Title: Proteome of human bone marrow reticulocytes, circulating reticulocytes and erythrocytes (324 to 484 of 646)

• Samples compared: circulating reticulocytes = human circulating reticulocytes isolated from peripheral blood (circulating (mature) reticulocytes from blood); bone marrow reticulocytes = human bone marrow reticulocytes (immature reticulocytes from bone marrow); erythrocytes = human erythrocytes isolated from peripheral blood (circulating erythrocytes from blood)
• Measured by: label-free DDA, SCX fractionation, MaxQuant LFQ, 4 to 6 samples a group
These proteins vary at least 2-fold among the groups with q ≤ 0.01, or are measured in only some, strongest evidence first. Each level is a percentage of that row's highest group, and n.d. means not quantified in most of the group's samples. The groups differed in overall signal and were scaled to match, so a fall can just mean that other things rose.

• TALDO1, Transaldolase  circulating reticulocytes = 59, bone marrow reticulocytes = 36, erythrocytes = 100
• TERF2IP, Telomeric repeat-binding factor 2-interacting protein 1  circulating reticulocytes = 44, bone marrow reticulocytes = 100, erythrocytes = n.d.
• HECTD1, E3 ubiquitin-protein ligase HECTD1  circulating reticulocytes = 35, bone marrow reticulocytes = 100, erythrocytes = n.d.
• TRIM10, Tripartite motif-containing protein 10  circulating reticulocytes = 34, bone marrow reticulocytes = 100, erythrocytes = n.d.
• GUK1, Guanylate kinase  circulating reticulocytes = 77, bone marrow reticulocytes = 26, erythrocytes = 100
• RAB11B/RAB11A, Ras-related protein Rab-11B  circulating reticulocytes = 29, bone marrow reticulocytes = 100, erythrocytes = 30
• GCA, Grancalcin  circulating reticulocytes = 24, bone marrow reticulocytes = 100, erythrocytes = n.d.
• GTPBP1, GTP-binding protein 1  circulating reticulocytes = 32, bone marrow reticulocytes = 100, erythrocytes = n.d.
• ALDOA, Fructose-bisphosphate aldolase A  circulating reticulocytes = 55, bone marrow reticulocytes = 38, erythrocytes = 100
• CTTN, Src substrate cortactin  circulating reticulocytes = 71, bone marrow reticulocytes = 100, erythrocytes = 26
• ASAP1, Arf-GAP with SH3 domain, ANK repeat and PH domain-containing protein 1  circulating reticulocytes = 100, bone marrow reticulocytes = 83, erythrocytes = 32
• BLMH, Bleomycin hydrolase  circulating reticulocytes = 29, bone marrow reticulocytes = 33, erythrocytes = 100
• RPL11, Large ribosomal subunit protein uL5  circulating reticulocytes = 27, bone marrow reticulocytes = 100, erythrocytes = n.d.
• HSP90AA1, Heat shock protein HSP 90-alpha  circulating reticulocytes = 51, bone marrow reticulocytes = 100, erythrocytes = 38
• SPC24, Kinetochore protein Spc24  circulating reticulocytes = 23, bone marrow reticulocytes = 100, erythrocytes = n.d.
• CRKL, Crk-like protein  circulating reticulocytes = 68, bone marrow reticulocytes = 100, erythrocytes = 36
• TUBA4A, Tubulin alpha-4A chain  circulating reticulocytes = 100, bone marrow reticulocytes = 46, erythrocytes = 33
• TPD52L2, Tumor protein D54  circulating reticulocytes = 23, bone marrow reticulocytes = 100, erythrocytes = n.d.
• SERPINB1, Leukocyte elastase inhibitor  circulating reticulocytes = 45, bone marrow reticulocytes = 30, erythrocytes = 100
• NPL, N-acetylneuraminate lyase  circulating reticulocytes = 100, bone marrow reticulocytes = 59, erythrocytes = 31
• YWHAE, 14-3-3 protein epsilon  circulating reticulocytes = 80, bone marrow reticulocytes = 41, erythrocytes = 100
• PPP6R3, Serine/threonine-protein phosphatase 6 regulatory subunit 3  circulating reticulocytes = 62, bone marrow reticulocytes = 100, erythrocytes = 34
• LARS1, Leucine--tRNA ligase, cytoplasmic  circulating reticulocytes = 37, bone marrow reticulocytes = 100, erythrocytes = n.d.
• SNX3, Sorting nexin-3  circulating reticulocytes = 23, bone marrow reticulocytes = 100, erythrocytes = n.d.
• C9orf40, Uncharacterized protein C9orf40  circulating reticulocytes = 39, bone marrow reticulocytes = 24, erythrocytes = 100
• AIMP1, Aminoacyl tRNA synthase complex-interacting multifunctional protein 1  circulating reticulocytes = 35, bone marrow reticulocytes = 100, erythrocytes = n.d.
• GSS, Glutathione synthetase  circulating reticulocytes = 50, bone marrow reticulocytes = 32, erythrocytes = 100
• SEC14L4, SEC14-like protein 4  circulating reticulocytes = 70, bone marrow reticulocytes = 30, erythrocytes = 100
• TBC1D15, TBC1 domain family member 15  circulating reticulocytes = 29, bone marrow reticulocytes = 100, erythrocytes = n.d.
• ST13/ST13P5, Hsc70-interacting protein  circulating reticulocytes = 69, bone marrow reticulocytes = 30, erythrocytes = 100
• PSMD9, 26S proteasome non-ATPase regulatory subunit 9  circulating reticulocytes = 74, bone marrow reticulocytes = 33, erythrocytes = 100
• PGM2L1, Glucose 1,6-bisphosphate synthase  circulating reticulocytes = 82, bone marrow reticulocytes = 39, erythrocytes = 100
• HBQ1, Hemoglobin subunit theta-1  circulating reticulocytes = 54, bone marrow reticulocytes = 31, erythrocytes = 100
• DCTN2, Dynactin subunit 2  circulating reticulocytes = 27, bone marrow reticulocytes = 100, erythrocytes = 36
• LPIN2, Phosphatidate phosphatase LPIN2  circulating reticulocytes = 45, bone marrow reticulocytes = 100, erythrocytes = 29
• RAB5A, Ras-related protein Rab-5A  circulating reticulocytes = 31, bone marrow reticulocytes = 100, erythrocytes = n.d.
• STAM, Signal transducing adapter molecule 1  circulating reticulocytes = 64, bone marrow reticulocytes = 100, erythrocytes = 34
• YKT6, Synaptobrevin homolog YKT6  circulating reticulocytes = 61, bone marrow reticulocytes = 29, erythrocytes = 100
• UBR4, E3 ubiquitin-protein ligase UBR4  circulating reticulocytes = 100, bone marrow reticulocytes = 57, erythrocytes = 38
• GDI2, Rab GDP dissociation inhibitor beta  circulating reticulocytes = 69, bone marrow reticulocytes = 40, erythrocytes = 100
• CUL4A, Cullin-4A  circulating reticulocytes = 100, bone marrow reticulocytes = 45, erythrocytes = 38
• IQGAP2, Ras GTPase-activating-like protein IQGAP2  circulating reticulocytes = 46, bone marrow reticulocytes = 100, erythrocytes = n.d.
• NPEPPS, Puromycin-sensitive aminopeptidase  circulating reticulocytes = 83, bone marrow reticulocytes = 34, erythrocytes = 100
• LTA4H, Leukotriene A-4 hydrolase  circulating reticulocytes = 44, bone marrow reticulocytes = 35, erythrocytes = 100
• USP5, Ubiquitin carboxyl-terminal hydrolase 5  circulating reticulocytes = 58, bone marrow reticulocytes = 41, erythrocytes = 100
• PAFAH1B1, Platelet-activating factor acetylhydrolase IB subunit beta  circulating reticulocytes = 56, bone marrow reticulocytes = 39, erythrocytes = 100
• NAPRT, Nicotinate phosphoribosyltransferase  circulating reticulocytes = 48, bone marrow reticulocytes = 38, erythrocytes = 100
• PSMA1, Proteasome subunit alpha type-1  circulating reticulocytes = 58, bone marrow reticulocytes = 33, erythrocytes = 100
• BLVRB, Flavin reductase (NADPH)  circulating reticulocytes = 100, bone marrow reticulocytes = 32, erythrocytes = 69
• RBBP4, Histone-binding protein RBBP4  circulating reticulocytes = 24, bone marrow reticulocytes = 100, erythrocytes = n.d.
• NSFL1C, NSFL1 cofactor p47  circulating reticulocytes = 54, bone marrow reticulocytes = 36, erythrocytes = 100
• UBE2L6, Ubiquitin/ISG15-conjugating enzyme E2 L6  circulating reticulocytes = 100, bone marrow reticulocytes = 30, erythrocytes = n.d.
• GNG2, Guanine nucleotide-binding protein G(I)/G(S)/G(O) subunit gamma-2  circulating reticulocytes = 27, bone marrow reticulocytes = n.d., erythrocytes = 100
• BROX, BRO1 domain-containing protein BROX  circulating reticulocytes = 78, bone marrow reticulocytes = 40, erythrocytes = 100
• ANKLE1, Ankyrin repeat and LEM domain-containing protein 1  circulating reticulocytes = 32, bone marrow reticulocytes = 100, erythrocytes = n.d.
• PLEK2, Pleckstrin-2  circulating reticulocytes = 30, bone marrow reticulocytes = 100, erythrocytes = n.d.
• GPX1, Glutathione peroxidase 1  circulating reticulocytes = 51, bone marrow reticulocytes = 31, erythrocytes = 100
• PSMD2, 26S proteasome non-ATPase regulatory subunit 2  circulating reticulocytes = 81, bone marrow reticulocytes = 42, erythrocytes = 100
• ARF4, ADP-ribosylation factor 4  circulating reticulocytes = 33, bone marrow reticulocytes = 100, erythrocytes = n.d.
• NCAPG, Condensin complex subunit 3  circulating reticulocytes = 25, bone marrow reticulocytes = 100, erythrocytes = n.d.
• USP7, Ubiquitin carboxyl-terminal hydrolase 7  circulating reticulocytes = 100, bone marrow reticulocytes = 65, erythrocytes = 33
• LZTFL1, Leucine zipper transcription factor-like protein 1  circulating reticulocytes = 27, bone marrow reticulocytes = 100, erythrocytes = n.d.
• PEBP1, Phosphatidylethanolamine-binding protein 1  circulating reticulocytes = 46, bone marrow reticulocytes = 41, erythrocytes = 100
• DPP3, Dipeptidyl peptidase 3  circulating reticulocytes = 55, bone marrow reticulocytes = 38, erythrocytes = 100
• GMPR, GMP reductase 1  circulating reticulocytes = 65, bone marrow reticulocytes = 40, erythrocytes = 100
• AK1, Adenylate kinase isoenzyme 1  circulating reticulocytes = 54, bone marrow reticulocytes = 33, erythrocytes = 100
• CALR, Calreticulin  circulating reticulocytes = 67, bone marrow reticulocytes = 100, erythrocytes = 29
• CMPK1, UMP-CMP kinase  circulating reticulocytes = 100, bone marrow reticulocytes = 35, erythrocytes = 55
• COPS3, COP9 signalosome complex subunit 3  circulating reticulocytes = 69, bone marrow reticulocytes = 31, erythrocytes = 100
• ACTR1B, Beta-centractin  circulating reticulocytes = 43, bone marrow reticulocytes = 100, erythrocytes = 30
• PTGES3, Prostaglandin E synthase 3  circulating reticulocytes = 100, bone marrow reticulocytes = 44, erythrocytes = 40
• PTPA, Serine/threonine-protein phosphatase 2A activator  circulating reticulocytes = 71, bone marrow reticulocytes = 37, erythrocytes = 100
• CDC37, Hsp90 co-chaperone Cdc37  circulating reticulocytes = 79, bone marrow reticulocytes = 100, erythrocytes = 38
• CSE1L, Exportin-2  circulating reticulocytes = 81, bone marrow reticulocytes = 100, erythrocytes = 40
• PA2G4, Proliferation-associated protein 2G4  circulating reticulocytes = 100, bone marrow reticulocytes = 45, erythrocytes = 48
• RAN, GTP-binding nuclear protein Ran  circulating reticulocytes = 55, bone marrow reticulocytes = 38, erythrocytes = 100
• TRIP13, Pachytene checkpoint protein 2 homolog  circulating reticulocytes = 35, bone marrow reticulocytes = 100, erythrocytes = n.d.
• ELOB, Elongin-B  circulating reticulocytes = 100, bone marrow reticulocytes = 29, erythrocytes = 37
• PSMB1, Proteasome subunit beta type-1  circulating reticulocytes = 51, bone marrow reticulocytes = 28, erythrocytes = 100
• UBE2M, NEDD8-conjugating enzyme Ubc12  circulating reticulocytes = 100, bone marrow reticulocytes = 36, erythrocytes = 85
• PTPN11, Tyrosine-protein phosphatase non-receptor type 11  circulating reticulocytes = 90, bone marrow reticulocytes = 32, erythrocytes = 100
• EPB42, Protein 4.2  circulating reticulocytes = 63, bone marrow reticulocytes = 45, erythrocytes = 100
• TXNDC17, Thioredoxin domain-containing protein 17  circulating reticulocytes = 34, bone marrow reticulocytes = 37, erythrocytes = 100
• OLA1, Obg-like ATPase 1  circulating reticulocytes = 53, bone marrow reticulocytes = 45, erythrocytes = 100
• FSCN1, Fascin  circulating reticulocytes = 57, bone marrow reticulocytes = 29, erythrocytes = 100
• RPL23A, Large ribosomal subunit protein uL23  circulating reticulocytes = 31, bone marrow reticulocytes = 100, erythrocytes = n.d.
• CRLF3, Cytokine receptor-like factor 3  circulating reticulocytes = 100, bone marrow reticulocytes = 37, erythrocytes = 99
• CCT7, T-complex protein 1 subunit eta  circulating reticulocytes = 100, bone marrow reticulocytes = 62, erythrocytes = 47
• RAP2B, Ras-related protein Rap-2b  circulating reticulocytes = 85, bone marrow reticulocytes = 38, erythrocytes = 100
• UCHL5, Ubiquitin carboxyl-terminal hydrolase isozyme L5  circulating reticulocytes = 100, bone marrow reticulocytes = 76, erythrocytes = 35
• AMPD3, AMP deaminase 3  circulating reticulocytes = 100, bone marrow reticulocytes = 31, erythrocytes = 58
• PNPO, Pyridoxine-5'-phosphate oxidase  circulating reticulocytes = 100, bone marrow reticulocytes = 41, erythrocytes = n.d.
• DTYMK, Thymidylate kinase  circulating reticulocytes = 100, bone marrow reticulocytes = 34, erythrocytes = 44
• BOLA2, BolA-like protein 2  circulating reticulocytes = 63, bone marrow reticulocytes = 33, erythrocytes = 100
• RPS6KA3, Ribosomal protein S6 kinase alpha-3  circulating reticulocytes = 100, bone marrow reticulocytes = 96, erythrocytes = 41
• PPP2R1B, Serine/threonine-protein phosphatase 2A 65 kDa regulatory subunit A beta isoform  circulating reticulocytes = 100, bone marrow reticulocytes = 41, erythrocytes = 54
• CASP3, Caspase-3  circulating reticulocytes = 100, bone marrow reticulocytes = 34, erythrocytes = n.d.
• TMOD1, Tropomodulin-1  circulating reticulocytes = 43, bone marrow reticulocytes = 40, erythrocytes = 100
• HUWE1, E3 ubiquitin-protein ligase HUWE1  circulating reticulocytes = 100, bone marrow reticulocytes = 81, erythrocytes = 38
• IPO11, Importin-11  circulating reticulocytes = 100, bone marrow reticulocytes = 39, erythrocytes = 45
• PPP2R1A, Serine/threonine-protein phosphatase 2A 65 kDa regulatory subunit A alpha isoform  circulating reticulocytes = 91, bone marrow reticulocytes = 39, erythrocytes = 100
• VCP, Transitional endoplasmic reticulum ATPase  circulating reticulocytes = 52, bone marrow reticulocytes = 45, erythrocytes = 100
• EIF3F, Eukaryotic translation initiation factor 3 subunit F  circulating reticulocytes = 40, bone marrow reticulocytes = 100, erythrocytes = n.d.
• ATG3, Ubiquitin-like-conjugating enzyme ATG3  circulating reticulocytes = 100, bone marrow reticulocytes = 73, erythrocytes = 38
• ASL, Argininosuccinate lyase  circulating reticulocytes = 41, bone marrow reticulocytes = 35, erythrocytes = 100
• PSMD11, 26S proteasome non-ATPase regulatory subunit 11  circulating reticulocytes = 100, bone marrow reticulocytes = 74, erythrocytes = 47
• PAICS, Bifunctional phosphoribosylaminoimidazole carboxylase/phosphoribosylaminoimidazole succinocarboxamide synthetase  circulating reticulocytes = 100, bone marrow reticulocytes = 65, erythrocytes = 43
• SCFD1, Sec1 family domain-containing protein 1  circulating reticulocytes = 59, bone marrow reticulocytes = 100, erythrocytes = 40
• EZR, Ezrin  circulating reticulocytes = 100, bone marrow reticulocytes = 39, erythrocytes = 63
• EIF3M, Eukaryotic translation initiation factor 3 subunit M  circulating reticulocytes = 38, bone marrow reticulocytes = 100, erythrocytes = n.d.
• ANK1, Ankyrin-1  circulating reticulocytes = 65, bone marrow reticulocytes = 46, erythrocytes = 100
• VARS1, Valine--tRNA ligase  circulating reticulocytes = 29, bone marrow reticulocytes = 100, erythrocytes = n.d.
• PGK1, Phosphoglycerate kinase 1  circulating reticulocytes = 49, bone marrow reticulocytes = 39, erythrocytes = 100
• NIT1, Deaminated glutathione amidase  circulating reticulocytes = 45, bone marrow reticulocytes = 33, erythrocytes = 100
• DNPEP, Aspartyl aminopeptidase  circulating reticulocytes = 49, bone marrow reticulocytes = 33, erythrocytes = 100
• KPNB1, Importin subunit beta-1  circulating reticulocytes = 100, bone marrow reticulocytes = 45, erythrocytes = 52
• PSMA5, Proteasome subunit alpha type-5  circulating reticulocytes = 76, bone marrow reticulocytes = 37, erythrocytes = 100
• NUDT5, ADP-sugar pyrophosphatase  circulating reticulocytes = 40, bone marrow reticulocytes = 51, erythrocytes = 100
• PKLR, Pyruvate kinase PKLR  circulating reticulocytes = 100, bone marrow reticulocytes = 86, erythrocytes = 44
• CUL3, Cullin-3  circulating reticulocytes = 81, bone marrow reticulocytes = 41, erythrocytes = 100
• ENO1, Alpha-enolase  circulating reticulocytes = 58, bone marrow reticulocytes = 49, erythrocytes = 100
• SRI, Sorcin  circulating reticulocytes = 97, bone marrow reticulocytes = 43, erythrocytes = 100
• GLOD4, Glyoxalase domain-containing protein 4  circulating reticulocytes = 68, bone marrow reticulocytes = 41, erythrocytes = 100
• PEPD, Xaa-Pro dipeptidase  circulating reticulocytes = 38, bone marrow reticulocytes = 37, erythrocytes = 100
• OGT, UDP-N-acetylglucosamine--peptide N-acetylglucosaminyltransferase 110 kDa subunit  circulating reticulocytes = 50, bone marrow reticulocytes = 100, erythrocytes = n.d.
• MAT2B, Methionine adenosyltransferase 2 subunit beta  circulating reticulocytes = 45, bone marrow reticulocytes = 100, erythrocytes = 36
• PSMD4, 26S proteasome non-ATPase regulatory subunit 4  circulating reticulocytes = 72, bone marrow reticulocytes = 100, erythrocytes = 41
• VCPIP1, Deubiquitinating protein VCPIP1  circulating reticulocytes = 49, bone marrow reticulocytes = 100, erythrocytes = n.d.
• COPB2, Coatomer subunit beta'  circulating reticulocytes = 38, bone marrow reticulocytes = 100, erythrocytes = n.d.
• RANGAP1, Ran GTPase-activating protein 1  circulating reticulocytes = 100, bone marrow reticulocytes = 97, erythrocytes = 37
• RPS15A, Small ribosomal subunit protein uS8  circulating reticulocytes = 37, bone marrow reticulocytes = 100, erythrocytes = n.d.
• RNF123, E3 ubiquitin-protein ligase RNF123  circulating reticulocytes = 89, bone marrow reticulocytes = 48, erythrocytes = 100
• UBAC1, Ubiquitin-associated domain-containing protein 1  circulating reticulocytes = 100, bone marrow reticulocytes = 43, erythrocytes = 81
• SLC4A1, Band 3 anion transport protein  circulating reticulocytes = 62, bone marrow reticulocytes = 42, erythrocytes = 100
• CA2, Carbonic anhydrase 2  circulating reticulocytes = 55, bone marrow reticulocytes = 38, erythrocytes = 100
• HNRNPA2B1, Heterogeneous nuclear ribonucleoproteins A2/B1  circulating reticulocytes = 41, bone marrow reticulocytes = 100, erythrocytes = n.d.
• RPS27A/UBA52/UBB/…, Ubiquitin-ribosomal protein eS31 fusion protein  circulating reticulocytes = 72, bone marrow reticulocytes = 38, erythrocytes = 100
• NAP1L4, Nucleosome assembly protein 1-like 4  circulating reticulocytes = 100, bone marrow reticulocytes = 95, erythrocytes = 47
• CCT3, T-complex protein 1 subunit gamma  circulating reticulocytes = 100, bone marrow reticulocytes = 60, erythrocytes = 45
• TPP2, Tripeptidyl-peptidase 2  circulating reticulocytes = 51, bone marrow reticulocytes = 41, erythrocytes = 100
• PPP1R7, Protein phosphatase 1 regulatory subunit 7  circulating reticulocytes = 95, bone marrow reticulocytes = 39, erythrocytes = 100
• DHRS11, Dehydrogenase/reductase SDR family member 11  circulating reticulocytes = 41, bone marrow reticulocytes = n.d., erythrocytes = 100
• PSMD12, 26S proteasome non-ATPase regulatory subunit 12  circulating reticulocytes = 100, bone marrow reticulocytes = 66, erythrocytes = 43
• ATP6V0A1, V-type proton ATPase 116 kDa subunit a 1  circulating reticulocytes = 44, bone marrow reticulocytes = 100, erythrocytes = n.d.
• SLC2A1, Solute carrier family 2, facilitated glucose transporter member 1  circulating reticulocytes = 67, bone marrow reticulocytes = 47, erythrocytes = 100
• CAND1, Cullin-associated NEDD8-dissociated protein 1  circulating reticulocytes = 64, bone marrow reticulocytes = 46, erythrocytes = 100
• BANF1, Barrier-to-autointegration factor  circulating reticulocytes = 49, bone marrow reticulocytes = 100, erythrocytes = n.d.
• P4HB, Protein disulfide-isomerase  circulating reticulocytes = 41, bone marrow reticulocytes = 100, erythrocytes = 38
• ELOC, Elongin-C  circulating reticulocytes = 100, bone marrow reticulocytes = 63, erythrocytes = 42
• PFDN1, Prefoldin subunit 1  circulating reticulocytes = 100, bone marrow reticulocytes = 68, erythrocytes = 40
• PSMA3, Proteasome subunit alpha type-3  circulating reticulocytes = 76, bone marrow reticulocytes = 40, erythrocytes = 100
• DNAJC9, DnaJ homolog subfamily C member 9  circulating reticulocytes = 43, bone marrow reticulocytes = 100, erythrocytes = 45
• PNP, Purine nucleoside phosphorylase  circulating reticulocytes = 76, bone marrow reticulocytes = 47, erythrocytes = 100
• PSMD3, 26S proteasome non-ATPase regulatory subunit 3  circulating reticulocytes = 100, bone marrow reticulocytes = 70, erythrocytes = 49
• PFKM, ATP-dependent 6-phosphofructokinase, muscle type  circulating reticulocytes = 66, bone marrow reticulocytes = 45, erythrocytes = 100
• RPS19, Small ribosomal subunit protein eS19  circulating reticulocytes = 47, bone marrow reticulocytes = 100, erythrocytes = n.d.
• SNX2, Sorting nexin-2  circulating reticulocytes = 82, bone marrow reticulocytes = 100, erythrocytes = 40
• CUL5, Cullin-5  circulating reticulocytes = 41, bone marrow reticulocytes = 42, erythrocytes = 100
• ACLY, ATP-citrate synthase  circulating reticulocytes = 70, bone marrow reticulocytes = 47, erythrocytes = 100
• WNK1, Serine/threonine-protein kinase WNK1  circulating reticulocytes = 71, bone marrow reticulocytes = 100, erythrocytes = 45
• ABCF1, ATP-binding cassette sub-family F member 1  circulating reticulocytes = 47, bone marrow reticulocytes = 100, erythrocytes = n.d.